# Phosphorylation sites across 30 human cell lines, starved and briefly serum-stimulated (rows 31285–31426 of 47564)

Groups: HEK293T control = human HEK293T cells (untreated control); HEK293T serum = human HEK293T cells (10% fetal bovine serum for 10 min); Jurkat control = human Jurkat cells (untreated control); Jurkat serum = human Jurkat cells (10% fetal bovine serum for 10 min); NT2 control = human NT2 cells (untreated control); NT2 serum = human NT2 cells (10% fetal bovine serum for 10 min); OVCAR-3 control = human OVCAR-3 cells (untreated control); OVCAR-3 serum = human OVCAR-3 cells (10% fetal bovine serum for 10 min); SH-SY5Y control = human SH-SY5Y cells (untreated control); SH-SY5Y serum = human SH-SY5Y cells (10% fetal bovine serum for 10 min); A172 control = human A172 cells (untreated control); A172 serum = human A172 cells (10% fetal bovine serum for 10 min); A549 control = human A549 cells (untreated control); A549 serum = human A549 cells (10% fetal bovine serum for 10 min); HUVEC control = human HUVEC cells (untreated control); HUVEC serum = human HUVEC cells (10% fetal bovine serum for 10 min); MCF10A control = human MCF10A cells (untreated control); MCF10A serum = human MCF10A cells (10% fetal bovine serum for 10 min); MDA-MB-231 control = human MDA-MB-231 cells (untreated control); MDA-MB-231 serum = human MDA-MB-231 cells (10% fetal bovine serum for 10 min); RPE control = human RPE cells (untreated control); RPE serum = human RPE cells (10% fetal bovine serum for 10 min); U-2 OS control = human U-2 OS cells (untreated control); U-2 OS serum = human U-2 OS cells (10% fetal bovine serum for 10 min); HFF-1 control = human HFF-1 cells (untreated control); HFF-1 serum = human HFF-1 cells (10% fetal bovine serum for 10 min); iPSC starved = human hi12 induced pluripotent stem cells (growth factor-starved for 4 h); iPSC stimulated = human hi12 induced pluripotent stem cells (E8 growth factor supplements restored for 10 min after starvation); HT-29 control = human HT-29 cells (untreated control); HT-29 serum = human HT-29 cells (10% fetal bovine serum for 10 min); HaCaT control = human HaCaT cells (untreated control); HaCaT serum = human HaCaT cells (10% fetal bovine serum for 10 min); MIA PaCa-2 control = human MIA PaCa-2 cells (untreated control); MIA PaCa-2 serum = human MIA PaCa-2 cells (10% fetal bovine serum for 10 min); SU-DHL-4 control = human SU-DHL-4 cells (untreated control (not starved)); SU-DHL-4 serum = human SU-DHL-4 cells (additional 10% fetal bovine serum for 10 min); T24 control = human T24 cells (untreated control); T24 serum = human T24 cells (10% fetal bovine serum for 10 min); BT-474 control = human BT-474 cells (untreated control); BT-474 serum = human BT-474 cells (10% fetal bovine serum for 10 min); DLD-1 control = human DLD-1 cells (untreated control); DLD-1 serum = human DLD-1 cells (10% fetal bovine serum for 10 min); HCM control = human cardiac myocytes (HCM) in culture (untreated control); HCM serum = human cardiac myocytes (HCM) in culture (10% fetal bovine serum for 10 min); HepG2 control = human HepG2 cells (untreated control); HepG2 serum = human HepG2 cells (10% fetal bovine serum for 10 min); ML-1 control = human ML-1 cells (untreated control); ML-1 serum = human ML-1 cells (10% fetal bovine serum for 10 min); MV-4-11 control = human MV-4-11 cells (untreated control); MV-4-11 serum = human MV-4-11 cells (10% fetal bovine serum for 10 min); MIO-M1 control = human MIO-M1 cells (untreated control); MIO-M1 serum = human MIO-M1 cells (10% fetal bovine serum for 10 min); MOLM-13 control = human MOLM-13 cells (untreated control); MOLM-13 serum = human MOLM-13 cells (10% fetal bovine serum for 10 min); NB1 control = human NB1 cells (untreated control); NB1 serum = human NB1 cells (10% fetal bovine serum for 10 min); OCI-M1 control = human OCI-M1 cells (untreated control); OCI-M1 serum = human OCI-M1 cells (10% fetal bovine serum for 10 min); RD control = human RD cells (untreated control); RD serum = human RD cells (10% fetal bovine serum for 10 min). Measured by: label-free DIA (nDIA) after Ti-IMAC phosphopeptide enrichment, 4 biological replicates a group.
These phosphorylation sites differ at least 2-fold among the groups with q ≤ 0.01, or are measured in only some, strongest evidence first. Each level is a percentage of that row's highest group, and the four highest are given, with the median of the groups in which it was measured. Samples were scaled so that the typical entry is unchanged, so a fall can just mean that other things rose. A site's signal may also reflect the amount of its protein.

- KN motif and ankyrin repeat domain-containing protein 2 (KANK2 S381) [Q63ZY3] | HCM control (100), HCM serum (27), HFF-1 control (22), HFF-1 serum (12), median of 6 (12)
- SH3 domain-binding protein 5-like (SH3BP5L S358) [Q7L8J4] | NB1 serum (100), OCI-M1 control (99), NB1 control (61), OCI-M1 serum (47), median of 6 (47)
- Nucleoside diphosphate kinase 3 (NME3 T111) [Q13232] | ML-1 serum (100), ML-1 control (81), HFF-1 control (22), BT-474 serum (21), median of 18 (14)
- G1/S-specific cyclin-E2 (CCNE2 T392) [O96020] | MOLM-13 control (100), U-2 OS control (81), MOLM-13 serum (48), BT-474 control (47), median of 20 (11)
- Putative RNA-binding protein 15B (RBM15B S147) [Q8NDT2] | iPSC stimulated (100), DLD-1 control (97), BT-474 control (97), SH-SY5Y serum (95), median of 36 (59)
- Protein Shroom3 (SHROOM3 S987) [Q8TF72] | DLD-1 serum (100), ML-1 serum (76), MIO-M1 serum (56), DLD-1 control (43), median of 8 (20)
- ER membrane protein complex subunit 2 (EMC2 S258) [Q15006] | A549 serum (100), A549 control (97), MDA-MB-231 serum (67), MDA-MB-231 control (62), median of 20 (35)
- Zinc finger transcription factor Trps1 (TRPS1 S978) [Q9UHF7] | OVCAR-3 serum (100), OVCAR-3 control (85), HT-29 serum (25), SH-SY5Y control (19), median of 14 (8)
- Centrosomal protein of 170 kDa protein B (CEP170B S380) [Q9Y4F5] | HaCaT serum (100), HT-29 serum (12), OVCAR-3 control (7), OVCAR-3 serum (5), median of 6 (5)
- Rho GTPase-activating protein 10 (ARHGAP10 S668) [A1A4S6] | HFF-1 serum (100), HCM serum (66), HCM control (59), HFF-1 control (29), median of 10 (24)
- Creatine kinase B-type (CKB T327) [P12277] | HEK293T serum (100), NB1 serum (95), SH-SY5Y control (63), HEK293T control (53), median of 22 (22)
- Desmoglein-2 (DSG2 S726) [Q14126] | HaCaT serum (100), MCF10A serum (77), HaCaT control (77), DLD-1 serum (22), median of 14 (16)
- Phostensin (PPP1R18 T439) [Q6NYC8] | HFF-1 serum (100), OCI-M1 serum (32), HFF-1 control (27), OCI-M1 control (13), median of 6 (13)
- Microtubule cross-linking factor 1 (MTCL1 T238) [Q9Y4B5] | A172 control (100), A172 serum (69), MCF10A control (12), MCF10A serum (<1)
- Alsin (ALS2 S1342) [Q96Q42] | Jurkat control (100), RPE serum (98), RD control (97), RD serum (93), median of 16 (41)
- Centrosomal protein of 85 kDa-like (CEP85L S58) [Q5SZL2] | MIA PaCa-2 control (100), RD control (31), MDA-MB-231 serum (29), iPSC stimulated (24), median of 14 (15)
- DNA polymerase zeta catalytic subunit (REV3L S1497) [O60673] | HFF-1 serum (100), OVCAR-3 serum (98), HCM serum (47), HFF-1 control (9), median of 10 (7)
- Calcium/calmodulin-dependent protein kinase kinase 2 (CAMKK2 S132) [Q96RR4] | HCM control (100), MV-4-11 serum (70), MV-4-11 control (57), ML-1 control (54), median of 10 (30)
- Tudor and KH domain-containing protein (TDRKH S278) [Q9Y2W6] | OVCAR-3 serum (100), OCI-M1 control (100), Jurkat serum (98), OCI-M1 serum (94), median of 28 (25)
- ESF1 homolog (ESF1 S179) [Q9H501] | HepG2 serum (100), HepG2 control (96), OCI-M1 control (31), ML-1 control (22), median of 22 (13)
- Serine/threonine-protein phosphatase 4 regulatory subunit 3B (PPP4R3B S155) [Q5MIZ7] | MOLM-13 serum (100), MOLM-13 control (75), OCI-M1 serum (50), OCI-M1 control (50), median of 10 (18)
- Mucin-1 (MUC1 S1227) [P15941] | MCF10A control (100), MCF10A serum (67), OVCAR-3 serum (24), OVCAR-3 control (21), median of 6 (21)
- Serine/arginine repetitive matrix protein 2 (SRRM2 S2690) [Q9UQ35] | HepG2 serum (100), HepG2 control (85), MV-4-11 control (76), BT-474 serum (70), median of 20 (40)
- Far upstream element-binding protein 2 (KHSRP S181) [Q92945] | HepG2 serum (100), HepG2 control (99), MIA PaCa-2 serum (99), SU-DHL-4 control (96), median of 60 (56)
- Protein orai-3 (ORAI3 S45) [Q9BRQ5] | MV-4-11 control (100), MOLM-13 control (71), MOLM-13 serum (67), SU-DHL-4 control (62), median of 28 (16)
- Activin receptor type-1-like (ACVRL1 S161) [P37023] | HUVEC serum (100), HUVEC control (83), HFF-1 serum (25), HFF-1 control (<1)
- Voltage-dependent calcium channel gamma-4 subunit (CACNG4 S259) [Q9UBN1] | BT-474 serum (100), SH-SY5Y control (99), BT-474 control (94), SH-SY5Y serum (83), median of 10 (16)
- Protocadherin-16 (DCHS1 S2995) [Q96JQ0] | SH-SY5Y control (100), SH-SY5Y serum (95), HUVEC serum (71), RD serum (31), median of 8 (24)
- B-cell lymphoma 6 protein (BCL6 S343) [P41182] | SU-DHL-4 control (100), SU-DHL-4 serum (95), HT-29 control (49), HT-29 serum (48), median of 10 (10)
- Prelamin-A/C (LMNA S429) [P02545] | HaCaT control (100), HaCaT serum (96), OVCAR-3 serum (81), OVCAR-3 control (65), median of 10 (6)
- Myopalladin (MYPN Y422) [Q86TC9] | ML-1 control (100), MIA PaCa-2 serum (88), ML-1 serum (71), MIA PaCa-2 control (55), median of 10 (28)
- Coiled-coil domain-containing protein 28B (CCDC28B S115) [Q9BUN5] | HEK293T control (100), HEK293T serum (40), HT-29 control (15), HT-29 serum (6), median of 6 (6)
- T-complex protein 1 subunit delta (CCT4 S267) [P50991] | A172 serum (100), A172 control (53), RPE serum (38), SH-SY5Y serum (35), median of 12 (15)
- Frizzled-3 (FZD3 S561) [Q9NPG1] | NT2 control (100), NT2 serum (87), SH-SY5Y control (31), HEK293T control (7), median of 6 (7)
- Heterogeneous nuclear ribonucleoprotein A1-like 2 (HNRNPA1L2 S6) [Q32P51] | SU-DHL-4 control (100), SU-DHL-4 serum (99), HT-29 serum (41), HT-29 control (35), median of 14 (24)
- Lipopolysaccharide-responsive and beige-like anchor protein (LRBA S1477) [P50851] | DLD-1 serum (100), DLD-1 control (47), HCM serum (34), NB1 serum (19), median of 12 (7)
- Ankyrin repeat family A protein 2 (ANKRA2 S106) [Q9H9E1] | HT-29 control (100), SH-SY5Y serum (90), HT-29 serum (80), SH-SY5Y control (39), median of 16 (11)
- Mitotic checkpoint serine/threonine-protein kinase BUB1 (BUB1 S640) [O43683] | OCI-M1 serum (100), OCI-M1 control (88), MV-4-11 serum (54), MOLM-13 serum (51), median of 14 (30)
- General transcription and DNA repair factor IIH helicase/translocase subunit XPB (ERCC3 S686) [P19447] | HepG2 serum (100), HepG2 control (84), HEK293T serum (28), BT-474 control (20), median of 14 (16)
- Plasminogen activator inhibitor 1 (SERPINE1 S331) [P05121] | HUVEC serum (100), HUVEC control (<1)
- Charged multivesicular body protein 4b (CHMP4B S37) [Q9H444] | MV-4-11 control (100), MV-4-11 serum (<1)
- Targeting protein for Xklp2 (TPX2 T338) [Q9ULW0] | OVCAR-3 control (100), OVCAR-3 serum (95), HEK293T control (66), Jurkat serum (59), median of 14 (42)
- B-cell CLL/lymphoma 9 protein (BCL9 S102) [O00512] | RD control (100), RD serum (100), NT2 control (95), NT2 serum (87), median of 30 (23)
- Serine/arginine repetitive matrix protein 2 (SRRM2 S1463) [Q9UQ35] | SU-DHL-4 control (100), NT2 serum (85), NT2 control (78), SU-DHL-4 serum (77), median of 60 (49)
- Rab11 family-interacting protein 4 (RAB11FIP4 S324) [Q86YS3] | OVCAR-3 serum (100), U-2 OS control (98), U-2 OS serum (98), BT-474 serum (63), median of 12 (32)
- Mediator of RNA polymerase II transcription subunit 9 (MED9 S53) [Q9NWA0] | OVCAR-3 control (100), HEK293T control (97), HepG2 serum (96), Jurkat control (95), median of 60 (70)
- Nuclear receptor corepressor 2 (NCOR2 S1558) [Q9Y618] | SH-SY5Y control (100), NT2 control (93), SU-DHL-4 control (88), SU-DHL-4 serum (75), median of 30 (47)
- Histone-lysine N-methyltransferase SETDB1 (SETDB1 S1190) [Q15047] | MV-4-11 control (100), MOLM-13 control (90), MV-4-11 serum (76), MOLM-13 serum (75), median of 8 (8)
- Nestin (NES S465) [P48681] | HUVEC control (100), HUVEC serum (83), U-2 OS control (61), NT2 serum (61), median of 10 (40)
- Actin, aortic smooth muscle (ACTA2 Y55) [P62736] | SU-DHL-4 control (100), MIA PaCa-2 control (81), SU-DHL-4 serum (74), MIA PaCa-2 serum (71), median of 18 (16)
- Pre-mRNA cleavage complex 2 protein Pcf11 (PCF11 T175) [O94913] | MV-4-11 serum (100), MV-4-11 control (87), HT-29 serum (44), MOLM-13 control (32), median of 6 (32)
- Serine/threonine-protein kinase WNK3 (WNK3 S47) [Q9BYP7] | NT2 serum (100), iPSC starved (99), NT2 control (79), iPSC stimulated (73), median of 12 (19)
- Testis-specific Y-encoded-like protein 5 (TSPYL5 T128) [Q86VY4] | RD control (100), RD serum (91), U-2 OS serum (35), SH-SY5Y control (25), median of 8 (24)
- Eukaryotic translation initiation factor 4E-binding protein 1 (EIF4EBP1 S44) [Q13541] | HEK293T control (100), HEK293T serum (<1)
- Splicing factor, arginine/serine-rich 19 (SCAF1 S734) [Q9H7N4] | U-2 OS serum (100), U-2 OS control (94), MOLM-13 serum (84), NT2 serum (73), median of 48 (30)
- Alpha-crystallin B chain (CRYAB S85) [P02511] | MIO-M1 serum (100), MIO-M1 control (94), OVCAR-3 serum (5), OVCAR-3 control (5), median of 6 (5)
- Bromodomain adjacent to zinc finger domain protein 2B (BAZ2B T549) [Q9UIF8] | MV-4-11 serum (100), MV-4-11 control (90), iPSC stimulated (89), MCF10A serum (45), median of 8 (19)
- Serine/arginine repetitive matrix protein 2 (SRRM2 T1531) [Q9UQ35] | MIA PaCa-2 serum (100), SU-DHL-4 control (97), MIA PaCa-2 control (93), SU-DHL-4 serum (91), median of 60 (62)
- Polymerase delta-interacting protein 3 (POLDIP3 S387) [Q9BY77] | HCM serum (100), T24 serum (62), A172 serum (40), Jurkat control (36), median of 16 (12)
- B-lymphocyte antigen CD20 (MS4A1 S35 and/or S36) [P11836] | SU-DHL-4 serum (100), SU-DHL-4 control (72), HaCaT control (5), HaCaT serum (2)
- Exocyst complex component 1 (EXOC1 S482) [Q9NV70] | MIO-M1 serum (100), HCM serum (97), HCM control (41), T24 control (20), median of 12 (5)
- Rho GTPase-activating protein 21 (ARHGAP21 S1843) [Q5T5U3] | NB1 control (100), NB1 serum (78), HCM control (57), RD serum (41), median of 14 (9)
- Palmitoyltransferase ZDHHC5 (ZDHHC5 S577) [Q9C0B5] | OVCAR-3 control (100), OVCAR-3 serum (98), OCI-M1 control (98), OCI-M1 serum (74), median of 14 (39)
- Secretion-regulating guanine nucleotide exchange factor (SERGEF S427) [Q9UGK8] | U-2 OS serum (100), Jurkat serum (100), SU-DHL-4 serum (69), A172 serum (63), median of 22 (20)
- Large ribosomal subunit protein uL4m (MRPL4 S40) [Q9BYD3] | HepG2 control (100), HepG2 serum (96), A549 serum (36), MIA PaCa-2 control (27), median of 26 (15)
- High mobility group protein 20A (HMG20A S105) [Q9NP66] | HepG2 serum (100), HepG2 control (97), A549 control (89), A549 serum (89), median of 60 (62)
- Caveolae-associated protein 1 (CAVIN1 S171) [Q6NZI2] | T24 serum (100), T24 control (21), HaCaT serum (18), HaCaT control (13), median of 6 (13)
- B-cell CLL/lymphoma 9-like protein (BCL9L S1422) [Q86UU0] | iPSC starved (100), RPE control (94), MCF10A serum (90), MCF10A control (84), median of 34 (48)
- Filamin-A (FLNA S968) [P21333] | HUVEC serum (100), HCM serum (75), HCM control (72), HFF-1 serum (63), median of 46 (20)
- Zinc finger protein 750 (ZNF750 S361) [Q32MQ0] | OVCAR-3 control (100), BT-474 serum (71), BT-474 control (65), OVCAR-3 serum (2)
- Uncharacterized protein KIAA1671 (KIAA1671 T1380) [Q9BY89] | MCF10A serum (100), MCF10A control (22), RPE serum (19), A172 serum (12), median of 16 (6)
- Centromere protein R (ITGB3BP S33) [Q13352] | SU-DHL-4 control (100), SU-DHL-4 serum (95), MV-4-11 control (75), OCI-M1 control (69), median of 10 (44)
- Clathrin heavy chain 2 (CLTCL1 S1167) [P53675] | RPE control (100), HUVEC serum (87), HUVEC control (83), U-2 OS control (78), median of 14 (51)
- Protein AHNAK2 (AHNAK2 S1519) [Q8IVF2] | HFF-1 control (100), HCM serum (79), HFF-1 serum (63), HCM control (38), median of 12 (16)
- Zinc finger and SCAN domain-containing protein 21 (ZSCAN21 S215) [Q9Y5A6] | iPSC stimulated (100), SH-SY5Y serum (52), iPSC starved (41), HEK293T control (30), median of 16 (17)
- Protein scribble homolog (SCRIB S1547) [Q14160] | OVCAR-3 control (100), OVCAR-3 serum (62), U-2 OS serum (41), RD control (36), median of 10 (29)
- Rho guanine nucleotide exchange factor 11 (ARHGEF11 S1300) [O15085] | NB1 control (100), NB1 serum (55), OCI-M1 control (7), OCI-M1 serum (6), median of 6 (6)
- Remodeling and spacing factor 1 (RSF1 S700) [Q96T23] | OVCAR-3 control (100), OVCAR-3 serum (87), OCI-M1 control (35), OCI-M1 serum (24), median of 8 (21)
- CASP8-associated protein 2 (CASP8AP2 S815) [Q9UKL3] | SH-SY5Y serum (100), MDA-MB-231 serum (94), HEK293T serum (61), MOLM-13 control (54), median of 14 (32)
- Formin-binding protein 4 (FNBP4 T517) [Q8N3X1] | SU-DHL-4 control (100), HepG2 serum (93), SU-DHL-4 serum (88), HepG2 control (86), median of 50 (38)
- AP-4 complex accessory subunit RUSC2 (RUSC2 S1368) [Q8N2Y8] | NB1 serum (100), NB1 control (87), U-2 OS serum (52), U-2 OS control (44), median of 14 (9)
- Pre-mRNA-processing factor 6 (PRPF6 T227) [O94906] | BT-474 control (100), RD control (81), RD serum (79), BT-474 serum (1)
- Mitochondrial antiviral-signaling protein (MAVS S475) [Q7Z434] | MDA-MB-231 serum (100), MDA-MB-231 control (81), T24 serum (76), HaCaT control (61), median of 16 (34)
- Mis18-binding protein 1 (MIS18BP1 S135) [Q6P0N0] | iPSC starved (100), iPSC stimulated (82), Jurkat control (47), MOLM-13 serum (39), median of 14 (27)
- Exophilin-5 (EXPH5 S876) [Q8NEV8] | HT-29 control (100), BT-474 control (40), HT-29 serum (25), DLD-1 control (6), median of 6 (6)
- Myb/SANT-like DNA-binding domain-containing protein 2 (MSANTD2 S32) [Q6P1R3] | SH-SY5Y serum (100), SH-SY5Y control (83), HUVEC control (68), iPSC starved (66), median of 30 (30)
- Ribonucleoprotein PTB-binding 1 (RAVER1 S441) [Q8IY67] | OCI-M1 serum (100), OCI-M1 control (34), MOLM-13 serum (<1), MOLM-13 control (<1)
- Rab11 family-interacting protein 1 (RAB11FIP1 S739) [Q6WKZ4] | MOLM-13 control (100), MOLM-13 serum (96), iPSC stimulated (32), MV-4-11 serum (28), median of 12 (17)
- Rho guanine nucleotide exchange factor 1 (ARHGEF1 S786) [Q92888] | T24 serum (100), MCF10A serum (65), OVCAR-3 serum (19), A549 serum (11), median of 14 (4)
- Cullin-3 (CUL3 T519) [Q13618] | DLD-1 control (100), DLD-1 serum (96), iPSC stimulated (60), NT2 control (46), median of 18 (21)
- BAR/IMD domain-containing adapter protein 2 (BAIAP2 S352) [Q9UQB8] | OVCAR-3 control (100), OVCAR-3 serum (59), ML-1 serum (12), U-2 OS serum (6), median of 6 (6)
- Carbonic anhydrase 2 (CA2 S48) [P00918] | OVCAR-3 control (100), OVCAR-3 serum (76), MOLM-13 control (<1), MOLM-13 serum (<1)
- LIM domain kinase 1 (LIMK1 T229) [P53667] | SU-DHL-4 control (100), SU-DHL-4 serum (50), RD control (44), RD serum (40), median of 26 (18)
- Protein AHNAK2 (AHNAK2 S3981) [Q8IVF2] | A172 serum (100), A172 control (82), MDA-MB-231 serum (3), MDA-MB-231 control (1)
- Non-receptor tyrosine-protein kinase TYK2 (TYK2 S580) [P29597] | SU-DHL-4 control (100), OCI-M1 control (70), MIO-M1 serum (57), MOLM-13 serum (55), median of 14 (21)
- Cell division cycle-associated protein 3 (CDCA3 S43) [Q99618] | MV-4-11 serum (100), MV-4-11 control (<1)
- C-Jun-amino-terminal kinase-interacting protein 4 (SPAG9 T290) [O60271] | SH-SY5Y serum (100), SH-SY5Y control (75), MCF10A control (49), Jurkat control (19), median of 6 (19)
- C-myc promoter-binding protein (DENND4A S963) [Q7Z401] | HCM control (100), HCM serum (71), ML-1 control (47), MIO-M1 control (40), median of 18 (23)
- Mitotic checkpoint serine/threonine-protein kinase BUB1 beta (BUB1B T1042) [O60566] | MV-4-11 serum (100), SH-SY5Y serum (91), MDA-MB-231 control (77), MIA PaCa-2 serum (42), median of 8 (11)
- S-geranylgeranyl-glutathione receptor P2RY8 (P2RY8 S335) [Q86VZ1] | MOLM-13 control (100), MOLM-13 serum (76), SU-DHL-4 serum (72), SU-DHL-4 control (66), median of 8 (38)
- Chromosome-associated kinesin KIF4A (KIF4A S1126) [O95239] | NT2 control (100), HaCaT control (100), HaCaT serum (84), T24 control (78), median of 18 (45)
- U1 small nuclear ribonucleoprotein 70 kDa (SNRNP70 S226) [P08621] | SU-DHL-4 control (100), HT-29 control (99), HT-29 serum (92), A549 serum (90), median of 60 (58)
- Vesicle-associated membrane protein 7 (VAMP7 T170) [P51809] | A549 serum (100), A549 control (91), RPE serum (86), U-2 OS control (78), median of 14 (27)
- Engulfment and cell motility protein 2 (ELMO2 T338) [Q96JJ3] | HCM serum (100), HCM control (48), HFF-1 serum (48), ML-1 serum (40), median of 28 (17)
- Tyrosine-protein kinase Lck (LCK S42) [P06239] | Jurkat control (100), Jurkat serum (100), SU-DHL-4 serum (13), SU-DHL-4 control (1)
- Zinc finger CCCH domain-containing protein 13 (ZC3H13 T364) [Q5T200] | SU-DHL-4 control (100), MOLM-13 control (86), SU-DHL-4 serum (84), MV-4-11 control (83), median of 60 (61)
- Integrin beta-4 (ITGB4 S1364) [P16144] | MCF10A serum (100), MCF10A control (76), HaCaT serum (24), MIO-M1 serum (10), median of 12 (3)
- Cortactin-binding protein 2 (CTTNBP2 S557) [Q8WZ74] | OCI-M1 control (100), OCI-M1 serum (89), iPSC starved (36), HEK293T control (19), median of 14 (9)
- Gamma-interferon-inducible protein 16 (IFI16 S685) [Q16666] | SU-DHL-4 control (100), SU-DHL-4 serum (53), Jurkat serum (16), Jurkat control (<1)
- Apoptosis-stimulating of p53 protein 2 (TP53BP2 S714) [Q13625] | OVCAR-3 control (100), OVCAR-3 serum (60), NT2 serum (52), Jurkat serum (46), median of 12 (38)
- Spermatid perinuclear RNA-binding protein (STRBP S182) [Q96SI9] | SU-DHL-4 control (100), SU-DHL-4 serum (72), BT-474 control (2), BT-474 serum (<1)
- NEDD4-binding protein 2 (N4BP2 S854) [Q86UW6] | OVCAR-3 serum (100), OVCAR-3 control (99), RD serum (80), MV-4-11 control (72), median of 28 (42)
- Inactive rhomboid protein 2 (RHBDF2 S323) [Q6PJF5] | ML-1 serum (100), HUVEC control (29), ML-1 control (18), HUVEC serum (<1)
- Etoposide-induced protein 2.4 homolog (EI24 S46) [O14681] | MCF10A control (100), MCF10A serum (90), HCM control (66), MIO-M1 serum (30), median of 10 (19)
- Ephexin-1 (NGEF S606) [Q8N5V2] | HepG2 serum (100), A172 serum (79), A172 control (72), A549 serum (46), median of 12 (24)
- CAP-Gly domain-containing linker protein 2 (CLIP2 T150) [Q9UDT6] | OCI-M1 serum (100), HCM serum (82), MIO-M1 serum (76), OCI-M1 control (65), median of 8 (33)
- Caskin-1 (CASKIN1 S819) [Q8WXD9] | NB1 serum (100), NB1 control (67), SH-SY5Y serum (6), NT2 serum (3), median of 6 (3)
- Clathrin heavy chain 1 (CLTC S191) [Q00610] | MCF10A serum (100), ML-1 serum (73), MCF10A control (69), ML-1 control (56), median of 6 (56)
- Single-stranded DNA-binding protein 4 (SSBP4 S342) [Q9BWG4] | MV-4-11 serum (100), MV-4-11 control (97), NB1 serum (87), HFF-1 control (86), median of 58 (30)
- Transmembrane protein 200A (TMEM200A S418) [Q86VY9] | DLD-1 control (100), DLD-1 serum (24), HCM control (2), HCM serum (1)
- Kinesin light chain 3 (KLC3 S10) [Q6P597] | MCF10A serum (100), DLD-1 serum (88), OVCAR-3 serum (67), OVCAR-3 control (7), median of 6 (7)
- Thyroid hormone receptor-associated protein 3 (THRAP3 S682) [Q9Y2W1] | MIA PaCa-2 serum (100), HFF-1 control (95), RPE control (86), HFF-1 serum (86), median of 60 (54)
- Microtubule-associated tumor suppressor 1 (MTUS1 S1266) [Q9ULD2] | U-2 OS control (100), U-2 OS serum (97), HaCaT control (26), SH-SY5Y control (17), median of 8 (16)
- 26S proteasome non-ATPase regulatory subunit 6 (PSMD6 S361) [Q15008] | OVCAR-3 serum (100), OVCAR-3 control (45), OCI-M1 control (30), OCI-M1 serum (22), median of 10 (16)
- Phosphatase and actin regulator 4 (PHACTR4 S176) [Q8IZ21] | NT2 control (100), ML-1 serum (95), T24 control (89), ML-1 control (87), median of 60 (40)
- E3 ubiquitin-protein ligase TTC3 (TTC3 S378) [P53804] | MCF10A serum (100), MIO-M1 serum (62), HCM serum (60), MIO-M1 control (45), median of 24 (12)
- Epidermal growth factor receptor (EGFR S1042) [P00533] | MIO-M1 serum (100), A172 control (87), A549 control (86), A172 serum (81), median of 14 (43)
- Desmoplakin (DSP T2524) [P15924] | HepG2 serum (100), HepG2 control (97), MCF10A control (84), HaCaT control (83), median of 10 (65)
- Transcription factor 12 (TCF12 Y277) [Q99081] | SU-DHL-4 control (100), SU-DHL-4 serum (96), MOLM-13 serum (77), A172 serum (76), median of 60 (23)
- Serine/threonine-protein kinase ULK1 (ULK1 S539) [O75385] | OVCAR-3 serum (100), iPSC starved (68), OVCAR-3 control (63), iPSC stimulated (63), median of 8 (34)
- Mis18-binding protein 1 (MIS18BP1 T147) [Q6P0N0] | T24 serum (100), T24 control (89), U-2 OS serum (89), MDA-MB-231 serum (85), median of 10 (51)
- E3 SUMO-protein ligase RanBP2 (RANBP2 S1107) [P49792] | HEK293T control (100), NT2 control (99), HEK293T serum (96), RD serum (90), median of 38 (26)
- DnaJ homolog subfamily A member 1 (DNAJA1 Y119) [P31689] | HepG2 control (100), HepG2 serum (93), Jurkat serum (61), Jurkat control (53), median of 26 (26)
- Polyglutamylase complex subunit TTLL1 (TTLL1 S14) [O95922] | RPE control (100), RPE serum (72), SH-SY5Y control (57), SH-SY5Y serum (55), median of 10 (24)
- Nuclear envelope pore membrane protein POM 121C (POM121C S81) [A8CG34] | Jurkat control (100), Jurkat serum (41), HUVEC serum (2), HUVEC control (<1)
- Probable rRNA-processing protein EBP2 (EBNA1BP2 S270) [Q99848] | U-2 OS serum (100), OVCAR-3 serum (88), SH-SY5Y serum (73), U-2 OS control (58), median of 12 (23)
- Nestin (NES S487) [P48681] | RD control (100), RD serum (97), iPSC stimulated (26), iPSC starved (26), median of 12 (8)
- Girdin (CCDC88A S1796) [Q3V6T2] | HCM serum (100), HFF-1 serum (67), HCM control (1), HFF-1 control (<1)
- Specifically androgen-regulated gene protein (SARG S565) [Q9BW04] | HT-29 control (100), HT-29 serum (71), HaCaT control (27), HaCaT serum (16), median of 6 (16)
- Rho GTPase-activating protein 39 (ARHGAP39 S406) [Q9C0H5] | SH-SY5Y control (100), HT-29 control (59), HT-29 serum (57), SH-SY5Y serum (<1)
- FYVE, RhoGEF and PH domain-containing protein 1 (FGD1 S227) [P98174] | A172 control (100), A172 serum (97), MDA-MB-231 control (6), MDA-MB-231 serum (2)
- Serine/threonine-protein kinase pim-2 (PIM2 T15) [Q9P1W9] | iPSC stimulated (100), OCI-M1 serum (25), OCI-M1 control (15), iPSC starved (9), median of 6 (9)